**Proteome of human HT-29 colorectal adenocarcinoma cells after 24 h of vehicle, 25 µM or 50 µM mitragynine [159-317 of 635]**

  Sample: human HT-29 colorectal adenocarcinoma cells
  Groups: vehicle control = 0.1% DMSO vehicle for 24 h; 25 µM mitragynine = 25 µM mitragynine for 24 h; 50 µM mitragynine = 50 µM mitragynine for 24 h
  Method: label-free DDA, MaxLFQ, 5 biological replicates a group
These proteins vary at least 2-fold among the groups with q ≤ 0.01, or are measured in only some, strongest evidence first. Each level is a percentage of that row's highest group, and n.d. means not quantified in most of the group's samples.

  Translocator protein (TSPO): vehicle control = 100, 25 µM mitragynine = 40, 50 µM mitragynine = 36
  Mitochondrial carrier homolog 2 (MTCH2): vehicle control = 100, 25 µM mitragynine = 44, 50 µM mitragynine = 54
  Sideroflexin-5 (SFXN5): vehicle control = 100, 25 µM mitragynine = 37, 50 µM mitragynine = 46
  Protein SPT2 homolog (SPTY2D1): vehicle control = 35, 25 µM mitragynine = 46, 50 µM mitragynine = 100
  Histone H2B type 1-L (H2BC13): vehicle control = 26, 25 µM mitragynine = 33, 50 µM mitragynine = 100
  Tyrosine--tRNA ligase, mitochondrial (YARS2): vehicle control = 100, 25 µM mitragynine = 50, 50 µM mitragynine = 46
  E1A-binding protein p400 (EP400): vehicle control = 26, 25 µM mitragynine = 75, 50 µM mitragynine = 100
  CAAX prenyl protease 1 homolog (ZMPSTE24): vehicle control = 100, 25 µM mitragynine = 44, 50 µM mitragynine = 49
  Dynein axonemal assembly factor 10 (HZGJ): vehicle control = 27, 25 µM mitragynine = 100, 50 µM mitragynine = 81
  2-hydroxyacylsphingosine 1-beta-galactosyltransferase (UGT8): vehicle control = 100, 25 µM mitragynine = 39, 50 µM mitragynine = 40
  Prostaglandin E synthase 3 (PTGES3): vehicle control = 100, 25 µM mitragynine = 67, 50 µM mitragynine = 30
  Something about silencing protein 10 (UTP3): vehicle control = 33, 25 µM mitragynine = 80, 50 µM mitragynine = 100
  Microsomal glutathione S-transferase 1 (MGST1): vehicle control = 100, 25 µM mitragynine = 42, 50 µM mitragynine = 50
  ATP-dependent RNA helicase (B4DYZ1): vehicle control = 36, 25 µM mitragynine = 82, 50 µM mitragynine = 100
  Thyroid hormone receptor-associated protein 3 (THRAP3): vehicle control = 47, 25 µM mitragynine = 60, 50 µM mitragynine = 100
  Peptidyl-prolyl cis-trans isomerase G (PPIG): vehicle control = 40, 25 µM mitragynine = 73, 50 µM mitragynine = 100
  Mediator of DNA damage checkpoint protein 1 (MDC1): vehicle control = 31, 25 µM mitragynine = 49, 50 µM mitragynine = 100
  Zinc transporter 7 (SLC30A7): vehicle control = 100, 25 µM mitragynine = 37, 50 µM mitragynine = 50
  Protein mono-ADP-ribosyltransferase PARP12 (PARP12): vehicle control = 39, 25 µM mitragynine = 70, 50 µM mitragynine = 100
  RUS family member 1 (RUSF1): vehicle control = 100, 25 µM mitragynine = 38, 50 µM mitragynine = 51
  Alpha-mannosidase 2 (MAN2A1): vehicle control = 100, 25 µM mitragynine = 44, 50 µM mitragynine = 47
  Small ribosomal subunit protein eS19 (RPS19): vehicle control = 100, 25 µM mitragynine = 38, 50 µM mitragynine = 59
  Breast carcinoma-amplified sequence 1 (BCAS1): vehicle control = 42, 25 µM mitragynine = 86, 50 µM mitragynine = 100
  ATP synthase F(1) complex subunit gamma, mitochondrial (ATP5F1C): vehicle control = 100, 25 µM mitragynine = 46, 50 µM mitragynine = 52
  Heme A synthase COX15 (COX15): vehicle control = 100, 25 µM mitragynine = 37, 50 µM mitragynine = 42
  ADP-sugar pyrophosphatase (NUDT5): vehicle control = 44, 25 µM mitragynine = 100, 50 µM mitragynine = 54
  Large ribosomal subunit protein uL11 (RPL12): vehicle control = 100, 25 µM mitragynine = 50, 50 µM mitragynine = 43
  Muscleblind-like protein 1 (MBNL1): vehicle control = 35, 25 µM mitragynine = 100, 50 µM mitragynine = 73
  Tyrosine-protein phosphatase non-receptor type 9 (PTPN9): vehicle control = 100, 25 µM mitragynine = 11, 50 µM mitragynine = 42
  Phosphatidylglycerophosphatase and protein-tyrosine phosphatase 1 (PTPMT1): vehicle control = 100, 25 µM mitragynine = 42, 50 µM mitragynine = 46
  Cell cycle progression protein 1 (CCPG1): vehicle control = n.d., 25 µM mitragynine = 31, 50 µM mitragynine = 100
  Tensin-4 (TNS4): vehicle control = 100, 25 µM mitragynine = 69, 50 µM mitragynine = 31
  ADP-ribosylation factor-like protein 6-interacting protein 4 (ARL6IP4): vehicle control = 40, 25 µM mitragynine = 72, 50 µM mitragynine = 100
  Eukaryotic translation initiation factor 2 subunit 3 (EIF2S3): vehicle control = 100, 25 µM mitragynine = 47, 50 µM mitragynine = 44
  Cytochrome b-c1 complex subunit 6, mitochondrial (UQCRH): vehicle control = 100, 25 µM mitragynine = 48, 50 µM mitragynine = 32
  Filamin-A (FLNA): vehicle control = 49, 25 µM mitragynine = 100, 50 µM mitragynine = 66
  Large ribosomal subunit protein eL13 (RPL13): vehicle control = 44, 25 µM mitragynine = 64, 50 µM mitragynine = 100
  Solute carrier family 25 member 3 (SLC25A3): vehicle control = 100, 25 µM mitragynine = 47, 50 µM mitragynine = 52
  Protein NipSnap homolog 3A (NIPSNAP3A): vehicle control = 37, 25 µM mitragynine = 100, 50 µM mitragynine = 64
  26S proteasome non-ATPase regulatory subunit 3 (PSMD3): vehicle control = 100, 25 µM mitragynine = 71, 50 µM mitragynine = 46
  BET1 homolog (BET1): vehicle control = 64, 25 µM mitragynine = 42, 50 µM mitragynine = 100
  Tumor protein p63-regulated gene 1-like protein (TPRG1L): vehicle control = 33, 25 µM mitragynine = 61, 50 µM mitragynine = 100
  CD151 antigen (CD151): vehicle control = 100, 25 µM mitragynine = 25, 50 µM mitragynine = 58
  NADH dehydrogenase [ubiquinone] 1 alpha subcomplex subunit 5 (NDUFA5): vehicle control = 100, 25 µM mitragynine = 44, 50 µM mitragynine = 49
  Mitochondrial import receptor subunit TOM20 homolog (TOMM20): vehicle control = 100, 25 µM mitragynine = 44, 50 µM mitragynine = 57
  Prenylated Rab acceptor protein 1 (RABAC1): vehicle control = 39, 25 µM mitragynine = 71, 50 µM mitragynine = 100
  Ribosome biogenesis regulatory protein homolog (RRS1): vehicle control = 42, 25 µM mitragynine = 65, 50 µM mitragynine = 100
  Large ribosomal subunit protein uL4 (RPL4): vehicle control = 49, 25 µM mitragynine = 78, 50 µM mitragynine = 100
  MICOS complex subunit MIC13 (MICOS13): vehicle control = 100, 25 µM mitragynine = 42, 50 µM mitragynine = 52
  Oxidase (Cytochrome c) assembly 1-like (OXA1L): vehicle control = 100, 25 µM mitragynine = 31, 50 µM mitragynine = 40
  Nucleoside diphosphate kinase 3 (NME3): vehicle control = 100, 25 µM mitragynine = 47, 50 µM mitragynine = 56
  U3 small nucleolar RNA-associated protein NOL7 (NOL7): vehicle control = 53, 25 µM mitragynine = 43, 50 µM mitragynine = 100
  HEAT repeat-containing protein 1 (HEATR1): vehicle control = 100, 25 µM mitragynine = 44, 50 µM mitragynine = 58
  Glutamate dehydrogenase 1, mitochondrial (GLUD1): vehicle control = 100, 25 µM mitragynine = 47, 50 µM mitragynine = n.d.
  Large ribosomal subunit protein eL14 (RPL14): vehicle control = 48, 25 µM mitragynine = 78, 50 µM mitragynine = 100
  V-type proton ATPase 16 kDa proteolipid subunit c (ATP6V0C): vehicle control = 100, 25 µM mitragynine = 36, 50 µM mitragynine = 43
  Kallikrein-6 (KLK6): vehicle control = 100, 25 µM mitragynine = 62, 50 µM mitragynine = 46
  pre-rRNA 2'-O-ribose RNA methyltransferase FTSJ3 (FTSJ3): vehicle control = 49, 25 µM mitragynine = 66, 50 µM mitragynine = 100
  5'-deoxynucleotidase HDDC2 (HDDC2): vehicle control = 24, 25 µM mitragynine = 95, 50 µM mitragynine = 100
  Triosephosphate isomerase (TPI1): vehicle control = 100, 25 µM mitragynine = 50, 50 µM mitragynine = 44
  RNA-binding protein FXR2 (FXR2): vehicle control = 26, 25 µM mitragynine = 80, 50 µM mitragynine = 100
  Non-selective voltage-gated ion channel VDAC2 (VDAC2): vehicle control = 100, 25 µM mitragynine = 49, 50 µM mitragynine = 57
  Peroxiredoxin-4 (PRDX4): vehicle control = 47, 25 µM mitragynine = 100, 50 µM mitragynine = 86
  10 kDa heat shock protein, mitochondrial (HSPE1): vehicle control = 100, 25 µM mitragynine = 56, 50 µM mitragynine = 49
  AF4/FMR2 family member 4 (AFF4): vehicle control = 14, 25 µM mitragynine = 69, 50 µM mitragynine = 100
  Splicing factor 3B subunit 3 (SF3B3): vehicle control = 100, 25 µM mitragynine = 53, 50 µM mitragynine = 48
  Toll-interacting protein (TOLLIP): vehicle control = 38, 25 µM mitragynine = 99, 50 µM mitragynine = 100
  Pogo transposable element with ZNF domain (POGZ): vehicle control = 46, 25 µM mitragynine = 79, 50 µM mitragynine = 100
  T-complex protein 1 subunit zeta (CCT6A): vehicle control = 48, 25 µM mitragynine = 100, 50 µM mitragynine = 85
  Nucleoside diphosphate kinase B (NME2): vehicle control = 100, 25 µM mitragynine = 76, 50 µM mitragynine = 47
  Torsin-4A (TOR4A): vehicle control = 100, 25 µM mitragynine = 28, 50 µM mitragynine = 15
  Metaxin-1 (MTX1): vehicle control = 100, 25 µM mitragynine = 46, 50 µM mitragynine = 48
  Glutathione synthetase (GSS): vehicle control = 25, 25 µM mitragynine = 100, 50 µM mitragynine = 38
  ATP-dependent zinc metalloprotease YME1L1 (YME1L1): vehicle control = 100, 25 µM mitragynine = 39, 50 µM mitragynine = 42
  Myristoylated alanine-rich C-kinase substrate (MARCKS): vehicle control = 33, 25 µM mitragynine = 54, 50 µM mitragynine = 100
  BRI3-binding protein (BRI3BP): vehicle control = 100, 25 µM mitragynine = 44, 50 µM mitragynine = 49
  Histone H2B type 1-K (H2BC12): vehicle control = 43, 25 µM mitragynine = 59, 50 µM mitragynine = 100
  Signal peptidase complex subunit 3 (SPCS3): vehicle control = 100, 25 µM mitragynine = 40, 50 µM mitragynine = 61
  Palmitoyltransferase ZDHHC5 (ZDHHC5): vehicle control = 34, 25 µM mitragynine = 56, 50 µM mitragynine = 100
  Pyridoxal-dependent decarboxylase domain-containing protein 1 (PDXDC1): vehicle control = 35, 25 µM mitragynine = 73, 50 µM mitragynine = 100
  DNA-directed RNA polymerase I subunit RPA34 (POLR1G): vehicle control = 48, 25 µM mitragynine = 66, 50 µM mitragynine = 100
  Saccharopine dehydrogenase-like oxidoreductase (SCCPDH): vehicle control = 100, 25 µM mitragynine = 50, 50 µM mitragynine = 43
  Large ribosomal subunit protein uL13m (MRPL13): vehicle control = 100, 25 µM mitragynine = 47, 50 µM mitragynine = 50
  MICOS complex subunit MIC26 (APOO): vehicle control = 100, 25 µM mitragynine = 33, 50 µM mitragynine = 61
  Protein AHNAK2 (AHNAK2): vehicle control = 36, 25 µM mitragynine = 83, 50 µM mitragynine = 100
  Protein HID1 (HID1): vehicle control = 40, 25 µM mitragynine = 65, 50 µM mitragynine = 100
  Rab GTPase-activating protein 1 (RABGAP1): vehicle control = 42, 25 µM mitragynine = 100, 50 µM mitragynine = 89
  Splicing factor 3A subunit 1 (SF3A1): vehicle control = 48, 25 µM mitragynine = 100, 50 µM mitragynine = 75
  3'-5' exoribonuclease HELZ2 (HELZ2): vehicle control = 50, 25 µM mitragynine = 76, 50 µM mitragynine = 100
  Sp110 nuclear body protein (SP110): vehicle control = 39, 25 µM mitragynine = 57, 50 µM mitragynine = 100
  Small nuclear ribonucleoprotein-associated proteins B and B' (SNRPB): vehicle control = 100, 25 µM mitragynine = 31, 50 µM mitragynine = 34
  Large ribosomal subunit protein eL24 (RPL24): vehicle control = 43, 25 µM mitragynine = 67, 50 µM mitragynine = 100
  Large ribosomal subunit protein eL19 (RPL19): vehicle control = 47, 25 µM mitragynine = 77, 50 µM mitragynine = 100
  Laminin subunit beta-3 (LAMB3): vehicle control = 34, 25 µM mitragynine = 74, 50 µM mitragynine = 100
  Kinesin light chain 2 (KLC2): vehicle control = 32, 25 µM mitragynine = 93, 50 µM mitragynine = 100
  SRA stem-loop-interacting RNA-binding protein, mitochondrial (SLIRP): vehicle control = 100, 25 µM mitragynine = 48, 50 µM mitragynine = 49
  Collagen alpha-1(XVIII) chain (COL18A1): vehicle control = 30, 25 µM mitragynine = 70, 50 µM mitragynine = 100
  Selenoprotein S (SELENOS): vehicle control = 39, 25 µM mitragynine = 52, 50 µM mitragynine = 100
  NF-kappa-B-activating protein (NKAP): vehicle control = 32, 25 µM mitragynine = 49, 50 µM mitragynine = 100
  Solute carrier family 25 member 44 (SLC25A44): vehicle control = 100, 25 µM mitragynine = 24, 50 µM mitragynine = 38
  U3 small nucleolar RNA-associated protein 4 homolog (UTP4): vehicle control = 100, 25 µM mitragynine = 49, 50 µM mitragynine = 58
  MLL/AF4 fusion protein (Q8TD98): vehicle control = 35, 25 µM mitragynine = 63, 50 µM mitragynine = 100
  NAD-dependent malic enzyme, mitochondrial (ME2): vehicle control = 100, 25 µM mitragynine = 56, 50 µM mitragynine = 48
  Zinc finger protein 768 (ZNF768): vehicle control = 47, 25 µM mitragynine = 89, 50 µM mitragynine = 100
  Pseudouridylate synthase RPUSD4, mitochondrial (RPUSD4): vehicle control = 100, 25 µM mitragynine = 34, 50 µM mitragynine = 59
  3-hydroxy-3-methylglutaryl-coenzyme A reductase (HMGCR): vehicle control = 100, 25 µM mitragynine = 27, 50 µM mitragynine = n.d.
  Cleavage and polyadenylation specificity factor subunit 5 (NUDT21): vehicle control = 100, 25 µM mitragynine = 53, 50 µM mitragynine = 50
  Peroxisomal membrane protein 11A (PEX11A): vehicle control = 100, 25 µM mitragynine = n.d., 50 µM mitragynine = 36
  Carbonic anhydrase 12 (CA12): vehicle control = 40, 25 µM mitragynine = 61, 50 µM mitragynine = 100
  Polypyrimidine tract-binding protein 3 (PTBP3): vehicle control = 100, 25 µM mitragynine = 45, 50 µM mitragynine = 47
  ATP-binding cassette sub-family D member 3 (ABCD3): vehicle control = 100, 25 µM mitragynine = 50, 50 µM mitragynine = 70
  Junctional adhesion molecule A (F11R): vehicle control = 100, 25 µM mitragynine = 44, 50 µM mitragynine = 71
  Transcription factor MafF (MAFF): vehicle control = 40, 25 µM mitragynine = 63, 50 µM mitragynine = 100
  Helicase MOV-10 (MOV10): vehicle control = 100, 25 µM mitragynine = 51, 50 µM mitragynine = 47
  Solute carrier family 38 member 10 (SLC38A10): vehicle control = 36, 25 µM mitragynine = 89, 50 µM mitragynine = 100
  Surfeit locus protein 6 (SURF6): vehicle control = 49, 25 µM mitragynine = 66, 50 µM mitragynine = 100
  Adenosylhomocysteinase (FGFR2-AHCYL1): vehicle control = 34, 25 µM mitragynine = 82, 50 µM mitragynine = 100
  Leucine-rich repeat and WD repeat-containing protein 1 (LRWD1): vehicle control = 100, 25 µM mitragynine = 12, 50 µM mitragynine = 77
  Fibroblast growth factor receptor 1 (FGFR1): vehicle control = 35, 25 µM mitragynine = 100, 50 µM mitragynine = 96
  Collagen alpha-1(XVII) chain (COL17A1): vehicle control = 34, 25 µM mitragynine = 54, 50 µM mitragynine = 100
  Large ribosomal subunit protein eL28 (RPL28): vehicle control = 43, 25 µM mitragynine = 58, 50 µM mitragynine = 100
  Polycomb protein SUZ12 (SUZ12): vehicle control = 49, 25 µM mitragynine = 73, 50 µM mitragynine = 100
  F-actin-uncapping protein LRRC16A (CARMIL1): vehicle control = 36, 25 µM mitragynine = 100, 50 µM mitragynine = 68
  Hepatocyte growth factor-regulated tyrosine kinase substrate (HGS): vehicle control = 33, 25 µM mitragynine = 100, 50 µM mitragynine = 93
  Transmembrane protein 33 (TMEM33): vehicle control = 49, 25 µM mitragynine = 73, 50 µM mitragynine = 100
  Lactadherin (MFGE8): vehicle control = 37, 25 µM mitragynine = 92, 50 µM mitragynine = 100
  Zinc finger MYND domain-containing protein 11 (ZMYND11): vehicle control = 45, 25 µM mitragynine = 100, 50 µM mitragynine = 72
  Pleckstrin homology domain-containing family A member 6 (PLEKHA6): vehicle control = 41, 25 µM mitragynine = 100, 50 µM mitragynine = 64
  Small ribosomal subunit protein uS14m (MRPS14): vehicle control = 48, 25 µM mitragynine = 90, 50 µM mitragynine = 100
  Uncharacterized protein FAM241A (FAM241A): vehicle control = 38, 25 µM mitragynine = 61, 50 µM mitragynine = 100
  Succinate dehydrogenase assembly factor 2, mitochondrial (SDHAF2): vehicle control = 100, 25 µM mitragynine = n.d., 50 µM mitragynine = 29
  Coiled-coil domain-containing protein 137 (CCDC137): vehicle control = 46, 25 µM mitragynine = 96, 50 µM mitragynine = 100
  Zinc finger protein 280C (ZNF280C): vehicle control = 40, 25 µM mitragynine = 60, 50 µM mitragynine = 100
  Succinate dehydrogenase [ubiquinone] cytochrome b small subunit, mitochondrial (SDHD): vehicle control = 100, 25 µM mitragynine = 33, 50 µM mitragynine = 46
  Charged multivesicular body protein 6 (CHMP6): vehicle control = 100, 25 µM mitragynine = 28, 50 µM mitragynine = 41
  Smad nuclear-interacting protein 1 (SNIP1): vehicle control = 43, 25 µM mitragynine = 66, 50 µM mitragynine = 100
  Proteasome subunit beta type-5 (PSMB5): vehicle control = 100, 25 µM mitragynine = 67, 50 µM mitragynine = 44
  RNA-binding protein 3 (RBM3): vehicle control = 100, 25 µM mitragynine = 43, 50 µM mitragynine = 52
  Golgin subfamily B member 1 (GOLGB1): vehicle control = 33, 25 µM mitragynine = 68, 50 µM mitragynine = 100
  Sarcoplasmic/endoplasmic reticulum calcium ATPase 2 (ATP2A2): vehicle control = 100, 25 µM mitragynine = 50, 50 µM mitragynine = 72
  NADH dehydrogenase [ubiquinone] 1 alpha subcomplex subunit 12 (NDUFA12): vehicle control = 100, 25 µM mitragynine = 47, 50 µM mitragynine = 51
  Serine/threonine-protein phosphatase 1 regulatory subunit 10 (PPP1R10): vehicle control = 43, 25 µM mitragynine = 62, 50 µM mitragynine = 100
  Centromere protein V (CENPV): vehicle control = 42, 25 µM mitragynine = 68, 50 µM mitragynine = 100
  ER membrane protein complex subunit 3 (EMC3): vehicle control = 100, 25 µM mitragynine = 35, 50 µM mitragynine = 48
  Mitochondrial thiamine pyrophosphate carrier (SLC25A19): vehicle control = 100, 25 µM mitragynine = 36, 50 µM mitragynine = 45
  Cytochrome c oxidase subunit 4 isoform 1, mitochondrial (COX4I1): vehicle control = 100, 25 µM mitragynine = 50, 50 µM mitragynine = 62
  Polycomb complex protein BMI-1 (BMI1): vehicle control = 30, 25 µM mitragynine = 100, 50 µM mitragynine = 37
  Golgi-specific brefeldin A-resistance guanine nucleotide exchange factor 1 (GBF1): vehicle control = 45, 25 µM mitragynine = 93, 50 µM mitragynine = 100
  Dihydroorotate dehydrogenase (quinone), mitochondrial (DHODH): vehicle control = 100, 25 µM mitragynine = 46, 50 µM mitragynine = 50
  MFS-type transporter SLC18B1 (SLC18B1): vehicle control = 100, 25 µM mitragynine = n.d., 50 µM mitragynine = 35
  Splicing factor, arginine/serine-rich 19 (SCAF1): vehicle control = 44, 25 µM mitragynine = 64, 50 µM mitragynine = 100
  Phosphatidylcholine:ceramide cholinephosphotransferase 2 (SGMS2): vehicle control = 33, 25 µM mitragynine = 65, 50 µM mitragynine = 100
  ADP-ribosylation factor 3 (ARF3): vehicle control = 100, 25 µM mitragynine = 47, 50 µM mitragynine = 62
  Protocadherin-1 (PCDH1): vehicle control = 32, 25 µM mitragynine = 61, 50 µM mitragynine = 100
  Cadherin-1 (CDH1): vehicle control = 44, 25 µM mitragynine = 70, 50 µM mitragynine = 100
  SHC-transforming protein 1 (SHC1): vehicle control = 40, 25 µM mitragynine = 64, 50 µM mitragynine = 100
  2-hydroxyacyl-CoA lyase 2 (ILVBL): vehicle control = 100, 25 µM mitragynine = 40, 50 µM mitragynine = 47
  Protein GOLM2 (GOLM2): vehicle control = 33, 25 µM mitragynine = 80, 50 µM mitragynine = 100
  Pre-mRNA-splicing factor CWC25 homolog (CWC25): vehicle control = 37, 25 µM mitragynine = 63, 50 µM mitragynine = 100